**Amycolatopsis sp. ATCC 39116 cell proteome over five days in minimal medium or lignin-derived liquor**

Amycolatopsis sp. ATCC 39116, an actinomycete known to degrade lignin-derived aromatic compounds, was grown in M9 minimal medium or in medium containing alkaline pretreated liquor, a lignin-rich stream from alkaline pretreatment of plant biomass. Cell pellets were taken after one, three and five days and analysed by label-free LC-MS/MS.

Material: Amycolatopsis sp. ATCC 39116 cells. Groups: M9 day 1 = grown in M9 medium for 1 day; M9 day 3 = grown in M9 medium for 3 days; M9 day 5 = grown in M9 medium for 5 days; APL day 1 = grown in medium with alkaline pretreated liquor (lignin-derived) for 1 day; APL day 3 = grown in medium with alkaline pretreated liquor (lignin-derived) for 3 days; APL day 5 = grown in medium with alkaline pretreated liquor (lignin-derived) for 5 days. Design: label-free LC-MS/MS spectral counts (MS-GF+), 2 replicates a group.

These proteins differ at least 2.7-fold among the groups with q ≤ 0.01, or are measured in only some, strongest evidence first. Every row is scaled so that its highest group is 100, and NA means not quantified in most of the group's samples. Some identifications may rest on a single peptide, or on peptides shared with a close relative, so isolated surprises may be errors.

id,protein,M9 day 1,M9 day 3,M9 day 5,APL day 1,APL day 3,APL day 5
WP_020416423.1,hypothetical protein,<1,29,100,NA,22,89
WP_020422175.1,beta-glucosidase,<1,1,2,33,87,100
WP_027935560.1,alcohol dehydrogenase,NA,<1,<1,4,70,100
WP_020420713.1,elongation factor G,1,77,100,NA,64,90
vdh,Vanillin dehydrogenase,<1,NA,NA,100,33,29
WP_020416763.1,C4-dicarboxylate ABC transporter substrate-binding protein,NA,<1,1,100,15,15
WP_027936616.1,ABC transporter ATP-binding protein,100,22,18,NA,<1,NA
WP_020417626.1,multidrug ABC transporter ATP-binding protein,100,18,16,NA,NA,<1
WP_020422153.1,Vanillate monooxygenase,NA,<1,NA,100,20,19
WP_020422706.1,amidohydrolase,NA,<1,3,NA,49,100
WP_020422605.1,crotonase,NA,NA,1,100,6,5
WP_027936281.1,ABC transporter substrate-binding protein,NA,NA,2,10,80,100
WP_020421630.1,hypothetical protein,NA,47,92,2,39,100
WP_020421963.1,peptidase S8,15,43,39,<1,51,100
WP_020415819.1,hypothetical protein,2,7,10,2,81,100
WP_027936658.1,C4-dicarboxylate ABC transporter substrate-binding protein,2,38,44,NA,80,100
WP_020423170.1,glycerol kinase,3,59,99,NA,76,100
WP_027935819.1,alcohol dehydrogenase,NA,1,1,16,78,100
WP_020418769.1,nucleotide-diphosphate-sugar epimerase,1,NA,1,100,23,9
WP_027936302.1,alcohol dehydrogenase,10,77,100,3,77,85
WP_020420469.1,O-acetylhomoserine aminocarboxypropyltransferase,100,13,<1,54,24,3
WP_020421246.1,LacI family transcriptional regulator,12,35,50,2,80,100
WP_020420391.1,monooxygenase,3,NA,3,100,8,16
WP_020422543.1,aldehyde dehydrogenase,9,19,5,7,89,100
WP_020420299.1,catalase,11,1,NA,100,7,3
WP_020422228.1,butyryl-CoA dehydrogenase,53,38,3,100,31,3
WP_020421021.1,hemerythrin,2,5,100,NA,NA,71
WP_020422710.1,methane monooxygenase,NA,NA,1,NA,35,100
WP_020417612.1,urocanate hydratase,100,26,31,2,32,43
WP_020421949.1,dihydroxy-acid dehydratase,82,10,2,100,35,9
WP_020422632.1,FAD-dependent oxidoreductase,NA,3,2,16,100,82
WP_020423078.1,radical SAM protein,5,1,NA,100,1,NA
WP_020422544.1,carbon monoxide dehydrogenase,10,14,4,9,90,100
WP_020420586.1,aminoglycoside phosphotransferase,4,47,99,4,45,100
WP_027936412.1,glutamate synthase,41,5,2,100,6,NA
WP_020421245.1,nitroreductase,17,6,3,100,52,39
WP_017987899.1,sugar ABC transporter ATP-binding protein,8,2,2,100,20,11
WP_020421799.1,hypothetical protein,100,3,3,99,3,NA
WP_020415805.1,hypothetical protein,2,2,NA,10,88,100
WP_020422261.1,peptidase,1,2,NA,2,53,100
WP_027935584.1,hypothetical protein,58,17,4,100,3,3
WP_017984751.1,GTP-binding protein,66,4,1,100,2,1
WP_020421705.1,4-carboxymuconolactone decarboxylase,NA,3,6,100,19,15
WP_020419378.1,aldehyde dehydrogenase,41,2,<1,100,19,8
WP_020417050.1,erythritol kinase,NA,NA,11,100,5,3
WP_020416927.1,MerR family transcriptional regulator,86,89,100,15,7,7
WP_020419668.1,glutamate synthase,48,7,4,100,5,7
WP_020416677.1,hypothetical protein,NA,33,100,3,14,51
WP_020422527.1,ferredoxin reductase,18,61,83,4,88,100
WP_020419786.1,DEAD/DEAH box helicase,96,29,18,100,14,5
WP_051123666.1,monooxygenase,NA,2,6,NA,20,100
WP_020418261.1,4-hydroxybenzoate 3-monooxygenase,NA,NA,2,100,11,9
WP_020418220.1,DSBA oxidoreductase,28,6,5,100,44,13
WP_027935709.1,phosphomethylpyrimidine synthase,49,37,4,100,23,2
WP_020416354.1,ABC transporter substrate-binding protein,14,3,5,24,90,100
WP_020420172.1,phosphoenolpyruvate synthase,100,15,7,61,12,2
WP_020417102.1,hypothetical protein,3,3,NA,42,70,100
WP_020422704.1,alcohol dehydrogenase,NA,NA,5,NA,33,100
WP_020420434.1,succinate-semialdehyde dehydrogenase,24,100,62,85,49,6
WP_020423192.1,glycine cleavage system protein T,NA,NA,NA,2,100,51
WP_020420991.1,acyl-CoA dehydrogenase,52,3,NA,100,6,NA
WP_020421903.1,cobaltochelatase subunit CobN,100,60,6,100,9,3
WP_020416569.1,sulfate adenylyltransferase,71,3,NA,100,NA,NA
WP_020421710.1,acetyl-CoA acetyltransferase,NA,NA,NA,100,2,NA
WP_020420592.1,1-pyrroline-5-carboxylate dehydrogenase,100,24,13,63,34,6
WP_020419374.1,propanediol dehydratase large subunit,34,4,NA,100,36,4
WP_020417695.1,hemerythrin,NA,22,100,NA,3,72
WP_020423130.1,,100,59,37,83,34,4
WP_027936381.1,2-hydroxyacid dehydrogenase,4,78,79,100,65,67
WP_020418481.1,AMP-dependent synthetase,55,57,75,6,79,100
WP_020421808.1,alcohol dehydrogenase,1,NA,2,100,11,12
WP_020420197.1,sugar ABC transporter substrate-binding protein,17,41,58,3,66,100
WP_020419803.1,Zn-dependent hydrolase,20,NA,NA,100,15,4
WP_020419557.1,membrane protein,68,100,67,3,15,10
WP_020421707.1,"3-carboxy-cis,cis-muconate cycloisomerase",NA,NA,3,100,14,32
WP_020422703.1,molecular chaperone GroEL,NA,NA,3,NA,62,100
WP_020421906.1,alpha/beta hydrolase,31,69,100,4,46,49
WP_020422173.1,betaine-aldehyde dehydrogenase,6,3,NA,100,NA,NA
WP_027936254.1,pyridoxal biosynthesis lyase PdxS,88,37,4,100,27,7
WP_020423002.1,LuxR family transcriptional regulator,88,79,100,5,8,11
WP_020415654.1,hypothetical protein,4,NA,9,7,95,100
WP_020423467.1,,NA,3,100,NA,3,46
WP_039791018.1,NmrA family transcriptional regulator,3,NA,NA,4,100,64
WP_020418994.1,Pyoverdin chromophore biosynthetic protein pvcC,3,17,21,8,100,82
WP_017983956.1,recombinase RecA,53,22,2,100,12,9
WP_020417720.1,hydantoinase,42,3,NA,100,NA,NA
WP_020421259.1,Fe-S cluster assembly protein SufD,55,21,5,100,13,7
WP_020423023.1,inositol-3-phosphate synthase,58,13,5,100,10,6
WP_020419804.1,alcohol dehydrogenase,23,8,7,100,30,26
WP_020417039.1,CarD family transcriptional regulator,76,9,NA,100,4,4
WP_020420930.1,ABC transporter ATP-binding protein,20,47,58,12,64,100
WP_027936455.1,histidine kinase,NA,11,63,NA,5,100
WP_020416926.1,molybdate-binding protein,54,100,88,7,13,16
WP_020420254.1,aldehyde dehydrogenase,100,16,5,22,28,22
WP_020417417.1,NADH dehydrogenase subunit D,87,84,48,5,100,97
WP_020421399.1,hypothetical protein,NA,NA,NA,100,4,5
WP_051123504.1,delta-aminolevulinic acid dehydratase,69,15,NA,100,15,4
WP_020417707.1,luciferase,6,24,100,NA,19,84
WP_020421706.1,3-oxoadipate enol-lactonase,2,NA,3,100,17,3
WP_020416705.1,alcohol dehydrogenase,6,28,43,31,100,97
WP_020416100.1,alcohol dehydrogenase,NA,5,NA,NA,100,90
WP_039791739.1,peptide ABC transporter substrate-binding protein,6,10,10,22,88,100
WP_020419667.1,dihydropyrimidine dehydrogenase subunit A,46,3,7,100,9,8
WP_020420634.1,sugar ABC transporter substrate-binding protein,34,57,60,13,86,100
WP_020422151.1,ferredoxin,NA,NA,NA,100,NA,3
WP_020420584.1,"alpha-1,4-glucan--maltose-1-phosphate maltosyltransferase",7,57,100,NA,23,63
WP_020417420.1,NADH dehydrogenase subunit G,69,61,40,3,99,100
WP_027935570.1,extradiol ring-cleavage dioxygenase,5,5,NA,100,56,19
WP_020419273.1,hypothetical protein,22,9,5,100,33,20
WP_020423074.1,hypothetical protein,NA,27,100,NA,4,98
WP_020416993.1,diaminobutyrate--2-oxoglutarate transaminase,100,19,NA,98,7,NA
WP_020422383.1,acetyl-CoA acetyltransferase,5,10,10,100,16,17
WP_020422542.1,carbon-monoxide dehydrogenase,15,25,11,11,91,100
WP_020421757.1,dihydropyrimidine dehydrogenase subunit A,41,5,NA,100,4,NA
WP_020418412.1,hypothetical protein,3,NA,NA,100,23,8
WP_027936554.1,histidine kinase,52,4,NA,100,8,NA
WP_020422916.1,hypothetical protein,NA,75,98,7,48,100
WP_020421618.1,deaminase,100,91,49,6,17,13
WP_020417422.1,ferredoxin,56,63,35,10,91,100
WP_020416499.1,acetoacetyl-CoA synthetase,47,57,100,6,74,88
WP_020417051.1,2-hydroxyacid dehydrogenase,NA,7,6,100,6,6
WP_020419163.1,LacI family transcriptional regulator,4,4,20,NA,51,100
WP_020420251.1,VWA domain-containing protein,100,4,NA,NA,14,NA
WP_020422189.1,AMP-dependent synthetase,5,NA,5,100,NA,NA
WP_020419462.1,succinate-semialdehyde dehydrogenase,NA,12,100,5,NA,70
WP_020422662.1,hypothetical protein,3,8,11,NA,93,100
WP_020422719.1,glyoxalase,NA,NA,NA,8,100,86
WP_020419683.1,indole-3-glycerol-phosphate synthase,80,39,6,100,42,29
WP_020421645.1,hypothetical protein,100,35,21,44,34,6
WP_020418119.1,malate synthase,25,16,22,64,92,100
WP_020423399.1,"penicillin-binding protein, partial",100,NA,5,6,NA,NA
WP_020416908.1,ribonucleotide-diphosphate reductase subunit beta,4,35,32,94,100,100
WP_020419138.1,esterase,12,14,17,100,33,33
WP_020416550.1,iron siderophore-binding protein,58,15,10,100,72,82
WP_020418197.1,hypothetical protein,53,83,65,7,100,62
WP_020420786.1,hypothetical protein,23,61,77,8,69,100
WP_020419477.1,hypothetical protein,48,75,61,10,100,76
WP_027936222.1,ABC transporter ATP-binding protein,56,72,100,63,22,10
WP_020418413.1,MFS transporter,4,NA,NA,100,46,36
WP_017983668.1,hypothetical protein,79,34,31,100,19,7
WP_020416549.1,antibiotic biosynthesis monooxygenase,48,58,82,8,66,100
WP_020421569.1,glutathione S-transferase,35,46,100,6,17,49
WP_051123450.1,ribulose phosphate epimerase,NA,NA,4,9,85,100
WP_027935618.1,glycosyl transferase,67,48,34,100,23,12
WP_020421023.1,cyclase,NA,26,100,NA,10,90
WP_020416576.1,FMN-dependent NADH-azoreductase,NA,4,NA,100,NA,NA
WP_020416498.1,carboxymethylenebutenolidase,78,37,7,100,30,10
WP_020420314.1,hypothetical protein,100,48,55,98,31,9
WP_020420005.1,hypothetical protein,45,56,47,9,90,100
WP_020417421.1,NADH:ubiquinone oxidoreductase subunit H,70,82,64,10,100,90
WP_020421492.1,cystathionine gamma-synthase,58,26,11,100,36,14
WP_020421735.1,tryptophan synthase subunit beta,12,65,100,5,32,49
WP_020416091.1,hypothetical protein,NA,5,75,NA,8,100
WP_051123640.1,3-oxoadipate:succinyl-CoA transferase,9,NA,NA,100,12,8
WP_020418415.1,FAD-linked oxidase,8,NA,6,26,100,99
WP_020422811.1,glycerol kinase,74,8,7,100,8,NA
WP_020421349.1,cold-shock protein,100,6,NA,33,NA,NA
WP_020421322.1,dihydrofolate reductase,7,44,40,5,71,100
WP_027931380.1,sugar ABC transporter substrate-binding protein,21,15,17,26,95,100
WP_020417545.1,ABC transporter ATP-binding protein,8,47,42,5,100,94
WP_026153352.1,phospho-2-dehydro-3-deoxyheptonate aldolase,63,36,20,100,31,7
WP_020421712.1,3-oxoadipate--succinyl-CoA transferase subunit A,NA,NA,NA,100,16,9
WP_020417804.1,serine hydrolase,100,18,8,NA,NA,NA
WP_020419345.1,methane monooxygenase,NA,100,47,10,7,NA
WP_020421747.1,branched-chain amino acid ABC transporter substrate-binding protein,NA,71,100,NA,16,6
WP_026153631.1,hypothetical protein,100,83,36,96,10,8
WP_027936558.1,universal stress protein,86,51,37,100,48,9
WP_020418463.1,histidyl-tRNA synthetase,100,40,10,55,32,NA
WP_020421518.1,AMP-dependent synthetase,76,54,42,11,100,97
WP_027936163.1,glutamine--fructose-6-phosphate aminotransferase,79,32,20,100,13,10
WP_020423288.1,ATP-dependent DNA ligase,38,63,59,9,71,100
WP_020417836.1,acetyltransferase,100,68,44,44,32,11
WP_020422353.1,carbamoyl phosphate synthase large subunit,93,59,50,100,45,17
WP_020420433.1,tartrate dehydrogenase,15,76,100,43,41,47
WP_020421709.1,"protocatechuate 3,4-dioxygenase subunit beta",NA,NA,NA,100,11,19
WP_020421074.1,UDP-glucose 4-epimerase,100,42,20,97,27,9
WP_027935999.1,(4Fe-4S) protein,42,38,54,14,87,100
WP_027936037.1,alpha/beta hydrolase,23,55,55,7,66,100
WP_020422834.1,pyruvate dehydrogenase,30,74,100,10,37,62
WP_020422721.1,acyl-CoA dehydrogenase,NA,NA,NA,12,100,85
WP_039791132.1,NADPH:quinone reductase,11,13,16,55,65,100
WP_020422174.1,alcohol dehydrogenase,6,NA,NA,100,NA,NA
WP_027936578.1,cysteine--1-D-myo-inosityl 2-amino-2-deoxy-alpha-D-glucopyranoside ligase,72,48,32,100,39,13
WP_017984507.1,alcohol dehydrogenase,100,18,9,19,64,57
WP_027935697.1,AMP-binding protein,17,59,62,29,100,93
WP_020420967.1,F420-0--gamma-glutamyl ligase,64,8,NA,100,8,NA
WP_020416165.1,3-ketoacyl-ACP reductase,21,6,18,100,53,39
WP_020421394.1,aldehyde dehydrogenase,27,62,75,8,100,73
WP_020420474.1,alanine dehydrogenase,100,58,26,52,13,12
WP_020420435.1,4-aminobutyrate aminotransferase,24,64,61,100,37,10
WP_020419685.1,anthranilate synthase subunit I,36,22,14,100,10,7
WP_027936118.1,accessory Sec system translocase SecA2,100,41,21,77,8,NA
WP_020418426.1,F420-dependent oxidoreductase,24,9,19,100,80,57
WP_020416201.1,leucyl-tRNA synthetase,58,35,22,100,39,19
WP_020415963.1,acyl-ACP desaturase,100,40,14,54,7,NA
WP_027936364.1,GlcNAc-PI de-N-acetylase,67,26,23,100,21,12
WP_020421835.1,membrane protein,18,18,9,100,NA,10
WP_020421274.1,hopanoid biosynthesis associated radical SAM protein HpnH,69,67,76,9,100,41
WP_020417710.1,dihydroxy-acid dehydratase,NA,NA,NA,100,21,10
WP_020418448.1,membrane protein,79,100,88,17,21,20
WP_020421073.1,galactokinase,100,43,11,85,17,13
WP_020421575.1,maleate cis-trans isomerase,10,50,18,100,17,NA
WP_027935721.1,haloacid dehalogenase,100,48,18,69,31,11
WP_020419983.1,ornithine-oxoacid aminotransferase,16,100,28,9,51,43
WP_020420124.1,short-chain dehydrogenase,NA,7,100,NA,NA,38
WP_020416837.1,acyl-CoA dehydrogenase,NA,8,NA,100,8,NA
WP_020419987.1,,9,NA,NA,100,9,NA
WP_020417528.1,SpoOM family protein,10,NA,NA,100,NA,NA
WP_017985566.1,cold-shock protein,73,94,100,13,40,61
WP_027936052.1,hypothetical protein,44,17,18,38,56,100
WP_020416631.1,serine protease,47,44,100,10,78,82
WP_020422384.1,3-hydroxyacyl-CoA dehydrogenase,9,12,21,100,15,14
WP_020423032.1,hypothetical protein,15,30,97,17,53,100
WP_020418402.1,sugar ABC transporter ATP-binding protein,9,24,14,11,51,100
WP_020416280.1,pyridoxamine 5'-phosphate oxidase,9,10,NA,100,20,32
WP_020417553.1,ABC transporter substrate-binding protein,14,96,85,12,100,87
WP_020416166.1,epoxide hydrolase,21,66,100,8,23,24
WP_039791943.1,uroporphyrinogen decarboxylase,43,11,14,100,29,16
WP_020422468.1,isocitrate lyase,11,NA,NA,100,NA,NA
WP_020421277.1,dimethylallyltransferase,9,44,51,8,100,73
WP_027935796.1,type VII secretion protein EccC,64,100,71,35,33,10
WP_027936640.1,glyoxalase,35,100,87,11,64,40
WP_020421890.1,magnesium chelatase,76,71,48,100,9,18
WP_020420919.1,acyl-CoA synthetase,42,61,100,10,78,67
WP_020418876.1,NADH dehydrogenase,NA,13,100,NA,17,67
WP_039791756.1,3-hydroxyacyl-CoA dehydrogenase,45,30,20,100,58,36
WP_020422717.1,carbon monoxide dehydrogenase,94,42,20,80,100,87
WP_020486749.1,multidrug DMT transporter permease,97,75,34,70,100,17
WP_020420642.1,cytidylate kinase,74,9,NA,100,NA,NA
WP_020422341.1,ribulose-phosphate 3-epimerase,64,35,41,100,29,9
WP_020421260.1,Fe-S cluster assembly protein SufB,65,29,18,100,31,33
WP_020421258.1,Fe-S cluster assembly ATPase SufC,70,21,15,100,36,26
WP_017985894.1,DNA helicase,24,NA,10,100,11,NA
WP_020420755.1,ATP-dependent Clp protease ATP-binding subunit ClpX,100,48,12,88,18,18
WP_017983127.1,MBL fold metallo-hydrolase,11,NA,11,77,60,100
WP_020422600.1,L-cysteine desulfhydrase,12,NA,NA,100,NA,NA
WP_039791466.1,D-alanine--D-alanine ligase,100,78,42,80,46,19
WP_017981962.1,excinuclease ABC subunit A,68,26,11,100,NA,NA
WP_020421643.1,universal stress protein,100,33,25,48,24,11
WP_020420486.1,malate dehydrogenase,58,13,18,100,17,10
WP_020417205.1,"2,3-butanediol dehydrogenase",NA,NA,NA,10,100,80
WP_020416785.1,hypothetical protein,100,81,62,44,11,17
WP_020417396.1,MerR family transcriptional regulator,61,88,100,11,33,20
WP_020420289.1,aspartate-semialdehyde dehydrogenase,100,51,38,94,41,19
WP_020418156.1,signal peptidase I,47,86,100,13,20,27
WP_027936504.1,S-adenosylmethionine synthetase,100,48,24,97,63,23
WP_020419159.1,catalase/hydroperoxidase HPI(I),32,27,21,100,57,55
WP_020422309.1,pterin-4-alpha-carbinolamine dehydratase,14,70,76,11,41,100
WP_027935929.1,sugar ABC transporter,13,37,45,11,96,100
WP_020422437.1,O-phosphoserine sulfhydrylase,59,21,11,100,27,19
WP_039791865.1,general stress protein,65,100,99,20,96,83
WP_027935998.1,carbohydrate kinase,46,43,64,10,100,82
WP_020419400.1,hypothetical protein,65,100,86,48,31,11
WP_020423124.1,hypothetical protein,14,NA,NA,100,68,25
WP_020423366.1,ribosomal subunit interface protein,26,100,92,18,96,91
WP_020423001.1,two-component system sensor histidine kinase,76,94,100,11,NA,NA
WP_020416093.1,hypothetical protein,16,49,65,13,60,100
WP_020421276.1,squalene-hopene cyclase,14,57,55,NA,100,74
WP_020422316.1,GTP-binding protein,68,32,29,100,39,20
WP_020417058.1,hypothetical protein,88,41,18,100,31,20
WP_020421979.1,isopropylmalate isomerase,100,31,21,63,51,12
WP_027936493.1,hypothetical protein,58,87,100,40,17,23
WP_020417776.1,threonine synthase,70,37,23,100,30,14
WP_020417038.1,hypothetical protein,84,17,24,100,63,52
WP_020420280.1,2-isopropylmalate synthase,74,33,23,100,30,17
WP_020416210.1,hypothetical protein,77,100,76,12,52,54
WP_020421082.1,prolyl oligopeptidase,100,43,30,78,42,13
WP_017984065.1,hypothetical protein,69,28,19,100,27,26
WP_020423149.1,"cell division protein FtsZ, partial",73,66,32,100,42,16
WP_027936589.1,DNA repair protein,22,83,79,14,79,100
WP_020421980.1,DNA-binding protein,47,79,70,26,81,100
WP_017986646.1,type VII secretion protein,42,100,48,19,58,53
WP_020417948.1,peptide ABC transporter substrate-binding protein,50,86,100,14,44,29
WP_017981786.1,FAD-dependent thymidylate synthase,91,66,17,100,39,19
WP_027935823.1,arginyl-tRNA synthetase,79,48,46,100,45,27
WP_020418265.1,5-methyltetrahydropteroyltriglutamate--homocysteine methyltransferase,33,66,69,15,83,100
WP_020418937.1,"catechol 1,2-dioxygenase",19,21,51,100,40,69
WP_020422489.1,peroxiredoxin,100,82,38,76,47,23
WP_027936422.1,cytochrome P450,16,NA,NA,100,NA,NA
WP_020421668.1,ribosome-associated protein,100,16,16,64,18,19
WP_027936421.1,hypothetical protein,NA,38,100,NA,25,99
WP_027936220.1,hydrolase,100,92,19,35,16,NA
WP_027936192.1,universal stress protein,35,61,73,19,74,100
WP_020420336.1,hypothetical protein,63,18,16,100,30,21
WP_020422156.1,acyl-CoA synthetase,NA,NA,NA,100,30,17
WP_020415949.1,hypothetical protein,35,20,19,100,67,56
WP_027935980.1,fumarate hydratase,58,48,33,100,52,21
WP_017986686.1,LuxR family transcriptional regulator,18,53,79,32,92,100
WP_020416458.1,short-chain dehydrogenase,100,46,39,98,35,19
WP_020416572.1,sulfite reductase,86,18,NA,100,28,NA
WP_020416299.1,NAD-dependent dehydratase,36,56,66,25,83,100
WP_020420308.1,peptide hydrolase,66,87,100,49,27,24
WP_020422655.1,inorganic pyrophosphatase,48,34,33,100,31,25
WP_020418891.1,mycofactocin system heme/flavin oxidoreductase MftD,100,23,30,59,61,72
WP_020416278.1,peptidyl-prolyl cis-trans isomerase,42,100,65,16,49,75
WP_017986964.1,molybdopterin biosynthesis protein MoeZ,77,56,51,100,33,27
WP_027936707.1,diguanylate cyclase,81,54,62,100,29,19
WP_020421790.1,succinate dehydrogenase,25,17,18,100,38,26
WP_020421854.1,cytochrome P450,100,85,80,26,42,52
WP_020422716.1,carbon-monoxide dehydrogenase,69,50,21,81,100,79
WP_051123566.1,amino acid dehydrogenase,100,39,22,91,77,79
WP_039791902.1,acetolactate synthase 1 catalytic subunit,85,45,37,100,37,19
WP_039791263.1,citrate synthase 2,95,78,59,100,48,22
WP_020417011.1,dihydroxy-acid dehydratase,25,69,97,18,66,100
WP_020422641.1,MerR family transcriptional regulator,NA,NA,NA,19,100,76
WP_020417818.1,dihydroxyacetone kinase,44,75,89,25,77,100
WP_020420581.1,maltooligosyl trehalose synthase,50,75,90,21,89,100
WP_051123476.1,decaprenylphosphoryl-beta-D-ribose oxidase,100,56,44,90,26,23
WP_020419989.1,ATP-dependent DNA ligase,60,59,79,25,84,100
WP_027936490.1,phosphoenolpyruvate carboxykinase,23,100,81,63,57,62
WP_020416319.1,hypothetical protein,24,81,86,17,65,100
WP_020422672.1,potassium transporter,41,38,28,26,90,100
WP_020418376.1,chaperone protein ClpB,95,58,37,100,27,22
WP_027936405.1,TetR family transcriptional regulator,47,68,77,33,82,100
WP_020420438.1,FAD-binding protein,43,78,91,25,100,86
WP_020419573.1,transpeptidase,78,55,19,65,100,46
WP_020423168.1,glycerol-3-phosphate dehydrogenase,41,52,100,26,77,84
WP_027936436.1,asparagine synthase,97,34,31,100,22,NA
WP_017983685.1,two-component system response regulator,100,62,72,44,27,19
WP_020416316.1,ABC transporter,62,36,20,55,100,100
WP_020423223.1,magnesium chelatase,100,60,36,65,42,25
WP_020419424.1,N-acetylglucosamine-1-phosphate uridyltransferase,44,55,57,33,80,100
WP_020416323.1,3-hydroxy-2-methylbutyryl-CoA dehydrogenase,85,38,27,100,33,21
WP_020418837.1,6-phosphofructokinase,100,88,57,32,57,35
WP_020419570.1,hypothetical protein,47,52,40,29,75,100
WP_020423475.1,hypothetical protein,61,75,100,25,92,99
WP_020420007.1,dienelactone hydrolase,20,73,100,40,61,82
WP_017984995.1,transcriptional regulator,21,32,57,NA,100,91
WP_020420660.1,thiamin pyrophosphokinase,65,100,60,52,59,22
WP_020421572.1,amidase,26,100,72,56,83,66
WP_020418946.1,hypothetical protein,NA,42,100,NA,24,96
WP_027936433.1,menaquinol-cytochrome C reductase,49,42,32,75,64,100
WP_020420068.1,succinyl-CoA synthetase subunit beta,42,30,37,100,24,22
WP_020418518.1,transporter,44,55,60,36,83,100
WP_020421398.1,aldehyde dehydrogenase,NA,NA,NA,100,23,25
WP_020423342.1,histidine kinase,100,78,67,46,66,24
WP_020417416.1,NADH dehydrogenase subunit C,74,70,55,24,100,83
WP_020417434.1,2-oxoglutarate ferredoxin oxidoreductase subunit alpha,68,28,25,100,56,37
WP_020420441.1,acetyl-CoA acetyltransferase,43,38,37,100,68,33
WP_027936382.1,propionyl-CoA synthetase,32,63,100,24,63,69
WP_020416220.1,thioredoxin reductase,62,52,27,100,38,37
WP_020422541.1,carbon monoxide dehydrogenase subunit G,62,82,72,31,90,100
WP_027936564.1,GTP cyclohydrolase,79,43,29,100,25,34
WP_027935679.1,long-chain fatty acid--CoA ligase,59,61,55,34,100,92
WP_017987582.1,50S ribosomal protein L19,83,29,43,100,51,28
WP_020417950.1,hypothetical protein,31,44,100,30,73,81
WP_020423365.1,"preprotein translocase subunit SecA, partial",100,63,51,86,49,32
WP_027935997.1,L-rhamnose mutarotase,50,78,69,22,72,100
WP_020418377.1,hypothetical protein,41,87,100,26,61,97
WP_017985518.1,ferritin,43,79,100,32,72,94
WP_017987479.1,isopropylmalate isomerase,100,58,50,84,53,28
WP_020422157.1,amidohydrolase,NA,NA,NA,100,26,24
WP_020421634.1,dehydrogenase,74,96,100,25,75,83
WP_027935944.1,DNA polymerase I,87,75,82,100,40,29
WP_020416364.1,peptidase S49,55,97,100,33,60,75
WP_020418708.1,aminotransferase class V,94,80,100,26,73,71
WP_020419562.1,polyketide cyclase,76,77,72,32,62,100
WP_020420483.1,alpha-ketoglutarate decarboxylase,42,37,40,100,35,33
WP_020419587.1,vitamin B12-dependent ribonucleotide reductase,65,47,31,100,36,28
WP_020417072.1,monooxygenase,52,100,72,29,80,91
WP_020416199.1,phosphoenolpyruvate-protein phosphotransferase,36,62,100,26,43,49
WP_027936162.1,type VII secretion protein,51,100,69,27,56,59
WP_020420373.1,ABC transporter substrate-binding protein,NA,35,68,NA,78,100
WP_027935993.1,pyruvate kinase,100,42,38,71,56,31
WP_027936077.1,ribose-phosphate pyrophosphokinase,95,60,32,100,77,38
WP_020420364.1,enoyl-CoA hydratase,100,71,86,30,48,50
WP_017986208.1,ABC transporter ATP-binding protein,100,79,65,99,47,26
WP_027935719.1,trehalose phosphatase,32,27,33,100,41,39
WP_051123475.1,UDP-galactopyranose mutase,100,68,38,96,47,32
WP_017984058.1,chemotaxis protein CheY,100,65,33,36,98,84
WP_020422510.1,prolyl-tRNA synthetase,70,58,34,100,47,29
WP_020421791.1,succinate dehydrogenase,42,40,34,100,48,52
WP_017985323.1,GntR family transcriptional regulator,30,41,31,31,85,100
WP_017987099.1,cell division protein FtsX,89,82,100,93,51,28
WP_020421527.1,hypothetical protein,29,83,56,75,100,75
WP_020416605.1,hydrolase,71,100,89,33,83,90
WP_020421996.1,F420-dependent oxidoreductase,87,67,100,86,38,34
WP_020422464.1,purine nucleosidase,70,28,54,100,55,28
WP_020422497.1,3-oxoacyl-ACP synthase,100,83,78,58,42,28
WP_020417430.1,geranylgeranyl pyrophosphate synthase,81,47,57,100,45,31
WP_027936206.1,RpiR family transcriptional regulator,54,30,30,61,100,90
WP_020418126.1,nitroreductase,86,100,72,32,95,76
WP_020420936.1,peptidase,NA,30,100,NA,73,96
WP_051123618.1,hypothetical protein,66,100,90,28,70,35
WP_020422366.1,3-dehydroquinate synthase,100,44,44,93,30,34
WP_020420579.1,4-alpha-glucanotransferase,32,50,100,31,77,90
WP_020423476.1,F420-dependent oxidoreductase,91,74,100,59,66,30
WP_027936108.1,keto-deoxy-phosphogluconate aldolase,100,50,37,46,69,43
WP_020420059.1,serine/threonine protein kinase,87,43,30,100,100,64
WP_017988040.1,transcriptional regulator,70,38,32,100,42,35
WP_020417562.1,elongation factor G,66,37,49,100,41,36
WP_020422855.1,hypothetical protein,75,100,66,78,35,30
WP_017981232.1,16S rRNA maturation RNase YbeY,51,51,100,56,44,31
WP_027935589.1,hypothetical protein,53,100,45,33,57,71
WP_020420705.1,preprotein translocase subunit YajC,88,87,49,100,44,33
WP_020421864.1,menaquinol-cytochrome C reductase iron-sulfur subunit,63,34,42,100,77,80
WP_017987098.1,cell division protein FtsE,100,79,77,73,55,36
WP_020416526.1,antibiotic biosynthesis monooxygenase,66,90,81,37,92,100
WP_020417433.1,2-oxoacid ferredoxin oxidoreductase subunit beta,78,36,36,100,71,49
WP_020416337.1,hypothetical protein,36,51,49,42,79,100

Vanillin dehydrogenase, vanillate monooxygenase, 3-oxoadipate:succinyl-CoA transferase and catechol 1,2-dioxygenase all peak on day 1 in the liquor. This fits conversion of vanillin via vanillate to protocatechuate, plus the catechol branch, both of which converge on the beta-ketoadipate pathway. A separate set of proteins, including an elongation factor G and a glycerol kinase, is low on day 1 in both media and rises later, pointing to a growth-phase effect shared by both media. Each condition has two biological replicates.